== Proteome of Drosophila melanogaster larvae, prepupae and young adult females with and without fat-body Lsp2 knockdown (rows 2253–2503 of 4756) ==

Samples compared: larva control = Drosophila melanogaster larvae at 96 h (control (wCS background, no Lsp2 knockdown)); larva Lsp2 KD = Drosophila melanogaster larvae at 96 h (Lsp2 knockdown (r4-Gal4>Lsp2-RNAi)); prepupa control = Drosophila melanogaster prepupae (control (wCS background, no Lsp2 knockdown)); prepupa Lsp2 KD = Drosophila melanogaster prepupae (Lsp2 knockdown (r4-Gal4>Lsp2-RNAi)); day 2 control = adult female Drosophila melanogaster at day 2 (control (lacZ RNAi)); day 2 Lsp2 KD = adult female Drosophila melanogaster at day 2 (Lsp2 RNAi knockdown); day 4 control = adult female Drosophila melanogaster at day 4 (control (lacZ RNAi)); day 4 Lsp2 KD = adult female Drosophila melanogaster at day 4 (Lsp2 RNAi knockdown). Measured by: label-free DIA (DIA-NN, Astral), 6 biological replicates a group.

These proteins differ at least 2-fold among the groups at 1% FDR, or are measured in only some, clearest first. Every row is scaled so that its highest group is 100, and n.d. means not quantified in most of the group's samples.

Gene	Name	larva control	larva Lsp2 KD	prepupa control	prepupa Lsp2 KD	day 2 control	day 2 Lsp2 KD	day 4 control	day 4 Lsp2 KD
CG12466	MIP01391p	n.d.	n.d.	28	30	100	90	90	90
ImpE1	Ecdysone-inducible gene E1, isoform A	n.d.	n.d.	100	83	29	28	32	32
Nmdmc	Bifunctional methylenetetrahydrofolate dehydrogenase/cyclohydrolase, mitochondrial	39	39	100	60	63	54	96	83
Dhpr	Dihydropteridine reductase	42	44	100	89	37	51	42	45
glo	AT27789p	42	40	61	48	100	95	89	89
GstS1	Glutathione S-transferase S1	33	47	100	81	80	77	73	75
Dmel\CG5783	GH05617p	49	50	44	46	78	99	95	100
mat1	ATP synthase subunit C lysine N-methyltransferase	n.d.	n.d.	25	32	62	70	96	100
Cyp318a1	Probable cytochrome P450 318a1	82	100	66	62	36	37	32	34
dSpb1	Putative rRNA methyltransferase	84	100	83	69	42	44	38	39
Pgam5	Serine/threonine-protein phosphatase Pgam5, mitochondrial	39	37	37	37	79	76	95	100
Dmel\CG9626	Uncharacterized protein, isoform D	100	77	21	21	n.d.	n.d.	n.d.	n.d.
Dmel\CG8774	Aminopeptidase	97	99	86	100	38	40	38	38
Q9VKZ7_DROME	Nicalin	45	46	86	84	86	100	97	96
Nep4	Neprilysin-4	n.d.	65	19	44	88	84	100	100
Hcf	Host cell factor	45	45	64	58	100	93	88	91
Cyp4e2	Cytochrome P450 4e2	100	76	97	81	37	43	40	42
Acat1	Acetyl-CoA acetyltransferase 1, isoform A	43	45	75	84	78	76	94	100
Dmel\CG9813	Uncharacterized protein, isoform G	n.d.	n.d.	14	13	100	94	86	87
CT22687	Uncharacterized protein, isoform F	100	86	87	48	n.d.	n.d.	n.d.	8
Pak	Serine/threonine-protein kinase Pak	98	100	65	66	46	43	39	39
RpL27	60S ribosomal protein L27	88	100	49	41	33	35	33	30
Dmel\CG9451	GH28721p	100	97	35	28	44	42	41	53
SDS3	FI07430p	100	63	65	68	24	31	23	25
ast	Protein asteroid	100	92	29	34	32	30	35	28
tmn	RE20510p	51	37	86	68	96	100	84	95
Adgf-D	adenosine deaminase	47	33	67	66	77	91	86	100
Gapdh1	Glyceraldehyde-3-phosphate dehydrogenase 1	29	38	75	67	100	87	98	83
Dmel\CG11964	LD41978p	29	n.d.	44	36	100	97	81	91
Fas3	FI17828p1	44	42	47	43	100	97	93	92
Fcp1	RNA polymerase II subunit A C-terminal domain phosphatase	39	36	40	43	100	92	95	96
Unc-115a	Uncoordinated 115a, isoform H	50	45	48	46	100	93	96	94
l(2)k01209	Uridine kinase	27	n.d.	58	76	100	100	84	85
Trim9	E3 ubiquitin-protein ligase TRIM9	n.d.	n.d.	14	n.d.	100	99	68	69
Gp150	Gp150, isoform E	44	53	100	91	45	45	44	45
Gal	Beta galactosidase, isoform B	40	36	99	100	46	56	70	78
PNKP	FI07206p	92	100	57	54	31	35	37	38
AP-1sigma	AP complex subunit sigma	22	42	100	88	66	75	76	69
unc-119	Protein unc-119 homolog	n.d.	n.d.	22	18	100	86	66	76
Qsox2	Sulfhydryl oxidase	48	41	87	100	38	38	33	33
Dmel\CG3348	GEO07187p1	n.d.	100	17	n.d.	16	29	n.d.	7
CG7741	CWF19-like protein 1 homolog	n.d.	n.d.	42	35	55	66	81	100
Dmel\CG14572	RE29678p	71	100	19	18	n.d.	n.d.	n.d.	n.d.
Dmel\CG15170	Uncharacterized protein, isoform A	100	54	12	13	n.d.	n.d.	n.d.	n.d.
TpnC47D	Troponin C, isoform 2	77	41	100	68	16	14	n.d.	n.d.
COX7A	Cytochrome c oxidase subunit 7A, mitochondrial	45	32	100	82	43	49	53	54
Gclc	Glutamate--cysteine ligase	100	99	38	48	60	63	57	54
Ald1	Fructose-bisphosphate aldolase	36	35	100	75	54	56	62	61
Oatp58Da	Solute carrier organic anion transporter family member	98	100	19	30	n.d.	n.d.	n.d.	n.d.
GlyRS	Glycine--tRNA ligase	45	47	85	100	44	45	47	45
Ndae1	Anion exchange protein	100	86	36	41	54	52	55	55
Tsp74F	Tetraspanin	n.d.	n.d.	30	25	69	76	90	100
aay	Phosphoserine phosphatase	n.d.	n.d.	37	28	89	100	53	70
FMRFa	FMRFamide-related peptides	n.d.	n.d.	n.d.	14	100	93	79	76
nrv1	Sodium/potassium-transporting ATPase subunit beta-1	40	41	78	70	87	89	92	100
mRpL30	Large ribosomal subunit protein uL30m	100	98	48	43	45	43	59	56
Aralar	Electrogenic aspartate/glutamate antiporter Aralar, mitochondrial	46	43	74	75	82	94	100	88
cry	Cryptochrome-1	n.d.	n.d.	n.d.	n.d.	100	76	33	31
Dmel\CG16700	FI17861p1	26	31	54	56	78	83	100	89
Nha1	LP02791p	53	45	67	63	86	100	26	28
CG12096	26S proteasome non-ATPase regulatory subunit 5	100	80	41	34	40	44	44	43
anon-WO0118547.367	3-oxoacyl-[acyl-carrier-protein] synthase	37	48	45	57	84	85	100	94
Aladin	Aladin	40	45	68	64	100	94	90	93
Mvb12	Multivesicular body subunit 12A	29	n.d.	79	100	37	39	35	34
Bet1	Blocked early in transport 1, isoform A	38	37	72	100	41	47	30	32
Ptp69D	Tyrosine-protein phosphatase 69D	46	44	53	54	97	100	91	93
Pex6	Peroxin 6, isoform D	100	81	56	59	33	35	36	36
Dmel\CG5916	Growth hormone-regulated TBC protein 1	64	59	30	37	88	92	86	100
Dmel\CG7382	Mitochondrial import inner membrane translocase subunit Tim21	80	100	47	46	53	51	42	38
CysRS-m	cysteine--tRNA ligase	n.d.	n.d.	38	44	77	78	97	100
BckdhB	3-methyl-2-oxobutanoate dehydrogenase (2-methylpropanoyl-transferring)	n.d.	n.d.	26	27	84	93	100	96
Dmel\CG14102	Uncharacterized protein	n.d.	n.d.	86	74	32	29	96	100
CG5566	Uncharacterized protein, isoform C	n.d.	n.d.	28	17	85	87	91	100
kraken	Probable serine hydrolase	32	34	39	54	92	100	86	92
CG10162	Tr-type G domain-containing protein	100	86	63	78	40	37	36	34
Esyt2	Extended synaptotagmin-like protein 2, isoform D	45	45	71	67	94	99	100	100
Mctp	Multiple C2 and transmembrane domain-containing protein	n.d.	n.d.	24	24	92	100	89	91
Dmel\CG6356	FI05810p	n.d.	22	62	53	100	98	91	89
Nelf-A	Negative elongation factor A	n.d.	n.d.	40	38	100	97	86	94
Dmel\CG10560	GH11066p	47	54	62	35	49	61	100	100
EG:BACR7A4.13	EG:BACR7A4.13 protein	57	100	29	31	n.d.	n.d.	n.d.	n.d.
Dmel\CG17224	FI09636p	85	100	82	85	51	47	39	39
AsnRS	Asparagine--tRNA ligase, cytoplasmic	83	100	71	86	44	44	37	37
Pglym78	Phosphoglycerate mutase	40	42	74	61	100	93	95	94
conv	Acid labile subunit	78	100	95	79	30	30	41	41
LTV1	Protein LTV1 homolog	94	100	42	39	37	32	32	31
Tapdelta	Translocon-associated protein subunit delta	100	87	70	68	39	42	39	35
l(3)80Fj	Lethal (3) 80Fj, isoform A	61	57	90	100	42	42	58	54
daw	Dawdle, isoform A	n.d.	n.d.	49	100	29	34	17	16
Dmel\CG15317	IP06839p	n.d.	n.d.	100	75	13	16	10	18
Atg13	Autophagy-related protein 13 homolog	100	91	76	77	28	27	35	31
wac	Augmin complex subunit wac	94	n.d.	99	100	15	n.d.	17	n.d.
Zip71B	IP18018p	n.d.	n.d.	14	8	100	98	65	84
ft	Cadherin-related tumor suppressor	n.d.	n.d.	100	96	32	30	29	32
Hsp67Bc	Heat shock protein 67B3	n.d.	n.d.	38	38	75	73	100	100
Cyp4p2	Probable cytochrome P450 4p2	100	90	13	8	n.d.	n.d.	n.d.	n.d.
CG4968	Ubiquitin thioesterase otubain-like	36	31	100	91	45	48	51	56
ND-51	NADH dehydrogenase [ubiquinone] flavoprotein 1, mitochondrial	43	40	63	47	94	100	98	98
Dmel\CG3534	Xylulose kinase	42	45	46	55	80	100	92	85
cnir	Protein cornichon homolog 4	n.d.	n.d.	30	32	100	95	96	95
mbf1	Multiprotein bridging factor 1, isoform E	97	100	46	46	53	50	38	37
Dmel\CG4287	GH08991p	27	34	38	40	89	100	56	66
Dmel\CG12773	Solute carrier family 12 member 8	72	87	81	100	43	37	30	29
Prp39	Pre-mRNA-processing factor 39	74	56	100	85	46	45	39	39
Nrg	Neuroglian	48	46	53	49	94	88	93	100
Dmel\CG8993	GEO01508p1	49	55	47	40	100	86	93	96
Dmel\CG5850	Transmembrane protein 184C	77	57	82	100	38	33	32	31
Gba1a	Glucosylceramidase	100	68	32	17	n.d.	n.d.	n.d.	n.d.
Nop60B	H/ACA ribonucleoprotein complex subunit 4	100	97	99	81	50	47	41	39
Ns2	Nucleolar GTP-binding protein 2	100	86	96	89	38	35	42	38
Ptpmeg2	Protein tyrosine phosphatase Meg2, isoform G	40	42	82	72	100	99	91	96
BP1011	Seminal fluid protein	100	44	25	33	40	34	31	23
Mbs	Myosin binding subunit, isoform L	82	100	49	49	46	42	34	35
CG16790	U6 snRNA phosphodiesterase 1	n.d.	n.d.	27	31	96	89	91	100
Marf	Transmembrane GTPase Marf	100	91	44	40	85	83	87	91
nonA-l	Protein no-on-transient A	41	47	100	47	27	27	22	24
Ccp84Ad	Ccp84Ad	43	32	93	77	100	56	32	32
CG33295	FI01864p	n.d.	n.d.	28	24	100	89	75	48
Hgd	Homogentisate 1,2-dioxygenase	100	50	82	58	27	40	53	36
superdeath	Aminopeptidase	38	39	57	44	75	86	85	100
Dmel\CG5377	FI07666p	47	70	39	66	88	78	100	87
Sec20	IP18173p	71	66	93	100	40	50	37	40
Argk1	Arginine kinase 1	70	64	100	77	38	37	38	39
ApepP	Xaa-Pro aminopeptidase ApepP	42	47	92	100	50	46	47	47
Fdx1	Adrenodoxin-like protein 1, mitochondrial	73	100	30	36	42	44	48	47
Pvr	PDGF- and VEGF-receptor related, isoform J	33	51	70	66	100	98	95	97
beat-VII	Beaten path VII	n.d.	n.d.	18	n.d.	89	93	90	100
Kul	ADAM10 endopeptidase	n.d.	n.d.	33	15	100	88	63	74
Usp10	ubiquitinyl hydrolase 1	79	66	87	100	41	47	47	46
lolal	Longitudinals lacking protein-like	30	n.d.	94	100	69	80	75	79
Nadsyn	Glutamine-dependent NAD(+) synthetase	54	60	37	35	96	100	95	97
5PtaseI	inositol-polyphosphate 5-phosphatase	53	53	21	19	88	97	96	100
CG3107	Presequence protease, mitochondrial	63	73	47	48	83	84	96	100
eIF3j	Eukaryotic translation initiation factor 3 subunit J	88	94	100	94	49	49	41	37
LpR2	Lipophorin receptor 2, isoform C	n.d.	n.d.	24	28	100	84	82	89
qkr54B	Quaking related 54B, isoform E	n.d.	n.d.	25	n.d.	100	96	86	89
blanks	Blanks	49	100	83	2	n.d.	n.d.	n.d.	n.d.
Dmel\CG12171	RE01652p	38	38	81	100	31	30	32	27
BcDNA:RH17411	GEO09647p1	n.d.	n.d.	11	n.d.	85	92	94	100
Dmel\CG9372	Phenoloxidase-activating factor 2	33	31	40	41	94	78	100	88
RIC-3	RIC3 acetylcholine receptor chaperone, isoform C	36	39	46	47	98	99	92	100
cass	Apoptosis inhibitor 5 homolog	81	100	69	67	42	43	42	46
GS	glutamate synthase (NADH)	51	54	53	47	100	92	93	93
Dmel\CG9686	GEO08445p1	n.d.	n.d.	31	38	100	91	42	48
Dmel\CG8492	lysozyme	16	16	66	76	74	100	65	76
Dmel\CG1486	Pyridoxal-dependent decarboxylase domain-containing protein 1	59	58	76	100	51	51	40	42
CG11955	Aminopeptidase	n.d.	51	27	33	61	55	100	85
nes	Lysophospholipid acyltransferase 5	100	99	84	71	34	35	35	37
Suv3	ATP-dependent RNA helicase SUV3 homolog, mitochondrial	84	100	40	42	60	56	84	83
Dmel\CG43066	Transporter	n.d.	n.d.	n.d.	16	100	99	96	93
LeuRS	leucine--tRNA ligase	100	96	76	91	49	51	48	47
shv	DnaJ homolog shv	70	64	100	69	37	41	40	40
Dmel\CG5068	Protein phosphatase methylesterase 1	57	61	33	35	100	96	89	94
Ns3	Large subunit GTPase 1 homolog	74	69	100	98	39	42	38	33
waw	Translation factor waclaw, mitochondrial	46	52	47	48	100	100	100	95
up	Troponin T, skeletal muscle	76	100	98	93	39	38	37	39
BcDNA:RH45308	Cytochrome b5	41	34	100	92	60	60	73	70
dCCS3	GH11618p	n.d.	n.d.	32	30	100	98	71	74
pths	ATP-dependent RNA helicase DDX47	96	100	84	64	42	45	44	38
Pss	Phosphatidylserine synthase	89	100	38	38	30	34	34	30
zip	Zipper, isoform F	39	100	84	51	25	28	15	20
numb	Protein numb	37	46	58	53	100	90	93	88
Dmel\CG12237	LP01149p	47	45	39	41	81	91	81	100
Pbgs	Delta-aminolevulinic acid dehydratase	n.d.	n.d.	75	100	17	21	16	15
Mdh2	Malate dehydrogenase, mitochondrial	45	46	52	51	99	100	95	97
tra2	Transformer-2 sex-determining protein	69	100	49	44	45	38	25	32
mt:CoI	Cytochrome c oxidase subunit 1	43	18	100	74	45	53	49	46
Gmppb	Mannose-1-phosphate guanylyltransferase catalytic subunit beta	35	n.d.	71	69	94	100	83	86
Coq7	5-demethoxyubiquinone hydroxylase, mitochondrial	65	100	39	44	33	34	54	51
anon-WO0140519.208	LD45181p	100	61	23	26	41	31	42	33
p47	GH01724p	57	76	63	100	41	38	38	40
Uba5	Ubiquitin-like modifier-activating enzyme 5	42	42	99	94	100	98	94	87
Dmel\CG8531	LD27406p	81	100	40	51	39	43	41	41
eIF4E1	Eukaryotic translation initiation factor 4E1	39	40	64	51	100	86	88	88
Tsr1	Pre-rRNA-processing protein TSR1 homolog	81	100	55	52	48	45	34	32
kuz	ADAM10 endopeptidase	47	32	89	100	35	37	32	32
Dmel\CG4390	S-formylglutathione hydrolase	38	31	100	97	52	48	56	53
Fur1	Furin-like protease 1, isoform 1-CRR	58	66	86	100	31	33	39	38
brn	Beta-1,3-galactosyltransferase brn	n.d.	n.d.	69	100	21	27	24	29
opm	Opossum, isoform A	47	38	99	100	31	38	34	34
Dm_3R:88623	FI16806p1	96	82	100	98	45	46	42	40
CG13886	LD06737p1	78	100	63	84	34	37	40	38
CAH9	Carbonic anhydrase	74	61	100	90	36	41	37	43
ERp44	Endoplasmic reticulum protein 44, isoform A	90	91	100	91	48	53	45	44
Msh6	Probable DNA mismatch repair protein Msh6	n.d.	n.d.	100	73	24	20	24	21
Trs23	Trafficking protein particle complex subunit	34	32	50	62	100	99	79	85
Dmel\CG15141	LD24839p	39	n.d.	100	97	44	45	30	33
DppIII	Dipeptidyl peptidase 3	80	84	100	98	47	51	55	55
gny	Probable dolichyl pyrophosphate Man9GlcNAc2 alpha-1,3-glucosyltransferase	100	n.d.	68	65	37	34	33	29
Dmel\CG9300	LD21924p	99	100	70	67	40	43	42	44
GLS	glutaminase	60	100	40	74	92	90	92	93
RpS15Aa	Small ribosomal subunit protein uS8A	74	59	100	86	34	37	37	36
His3	Histone H3	31	32	77	59	83	100	89	91
Dmel\CG8353	Cytidine deaminase	n.d.	n.d.	100	91	32	25	24	24
Ccs	Superoxide dismutase	100	86	70	74	39	40	38	38
mRpL43	Large ribosomal subunit protein mL43	31	34	100	88	34	32	47	42
Sp7	Serine protease 7	71	60	100	66	37	37	48	47
Dmel\CG11905	Uncharacterized protein, isoform L	n.d.	n.d.	100	66	5	n.d.	n.d.	n.d.
Trc8	Protein TRC8 homolog	34	n.d.	53	100	30	25	44	41
mRpL16	Large ribosomal subunit protein uL16m	67	59	43	35	80	86	100	93
Dmel\CG15046	FI18411p1	29	n.d.	100	76	51	40	31	32
Nna1	Cytosolic carboxypeptidase Nna1	n.d.	n.d.	100	96	n.d.	n.d.	n.d.	12
Smyd4-3	SET and MYND domain containing, class 4, member 3	40	44	100	82	38	43	37	45
AnxB11	Annexin B11	100	86	38	48	34	42	43	44
Mtl	AT17867p	n.d.	n.d.	28	28	100	93	87	92
Ntmt	Alpha N-terminal protein methyltransferase 1	n.d.	n.d.	34	24	75	67	100	95
CkIIbeta	Casein kinase II subunit beta	43	40	52	41	100	93	92	94
Nt5a	5' nucleotidase A, isoform A	n.d.	n.d.	55	43	100	90	95	98
Moe	Moesin/ezrin/radixin homolog 1	100	94	94	81	45	45	48	51
RpS25	Small ribosomal subunit protein eS25	33	28	100	72	54	56	63	59
hrg	polynucleotide adenylyltransferase	100	88	38	36	39	38	40	37
csul	Protein arginine N-methyltransferase 5	42	44	36	42	99	97	100	97
Jupiter	Microtubule-associated protein Jupiter	37	29	100	77	99	88	83	90
sgg	Shaggy, isoform P	24	31	29	33	96	100	93	93
Cyt-c1	Cytochrome c1, isoform A	47	40	86	75	92	100	93	98
mRpS10	Small ribosomal subunit protein uS10m	98	100	75	62	37	35	57	55
TrpRS-m	tryptophan--tRNA ligase	52	68	41	41	100	100	76	70
Muc55B	Mucin 55B, isoform A	38	100	12	12	n.d.	n.d.	n.d.	n.d.
Snx1	FI18122p1	61	54	87	100	46	49	44	46
Phb1	Prohibitin 1	42	48	68	76	98	98	100	96
Cyp12e1	Probable cytochrome P450 12e1, mitochondrial	45	38	67	74	58	60	100	92
SF1	Branchpoint-bridging protein	35	33	100	87	63	68	60	70
par-6	LD29223p	100	100	71	78	37	44	36	39
Rac2	Ras-related protein Rac2	58	52	27	33	96	89	99	100
Dmel\CG42353	GH03748p1	n.d.	58	30	45	97	94	100	100
tok	Protein tolkin	38	37	100	93	55	54	44	38
REG	LD45860p	35	35	99	100	59	58	66	71
CtsB	Cathepsin B1, isoform A	86	73	94	100	38	46	45	43
Dmel\CG13907	GH22266p	45	38	48	53	96	100	81	87
Polr1B	DNA-directed RNA polymerase I subunit RPA2	89	100	64	63	53	52	40	39
TBC1D5	GH10459p	n.d.	n.d.	77	100	35	39	29	31
LD45253	GEO11246p1	n.d.	n.d.	27	28	56	50	100	93
CG6693	J domain-containing protein CG6693	32	31	100	74	39	45	36	37
dod	Putative peptidyl-prolyl cis-trans isomerase dodo	96	100	41	41	64	59	69	73
Sdb	Titin	84	73	88	100	42	43	44	49
Cyp6t1	Probable cytochrome P450 6t1	n.d.	n.d.	40	17	79	86	100	79
ArfGAP3	ADP-ribosylation factor GTPase activating protein 3, isoform H	90	83	95	100	43	42	42	43
Ostm1	GH26007p	n.d.	n.d.	30	24	82	85	98	100
yellow-e	RE55542p	67	40	82	88	100	89	67	60
TotM	Protein Turandot M	n.d.	n.d.	n.d.	n.d.	12	9	17	100
CG15654	FI16629p1	36	36	46	49	90	79	100	72
Dmel\CG5853	FI22810p1	100	87	63	81	51	67	34	35
Cpr64Ab	Cuticular protein 64Ab	n.d.	n.d.	28	32	100	82	98	88
eIF3i	Eukaryotic translation initiation factor 3 subunit I	100	90	59	54	45	40	50	52
mip120	Protein lin-54 homolog	46	48	49	44	100	87	88	89
Stam	Jak pathway signal transduction adaptor molecule	40	38	85	100	39	41	41	47
Dmel\CG4576	RE24423p	n.d.	n.d.	100	79	23	26	22	20
ALiX	ALG-2 interacting protein X	78	100	64	71	44	47	56	56
Ilk	Integrin linked kinase, isoform A	89	100	48	43	53	49	46	52
Pkg21D	cGMP-dependent protein kinase, isozyme 1	39	40	49	49	93	100	78	75
Dmel\CG31689	FI05237p	71	92	86	100	45	52	34	29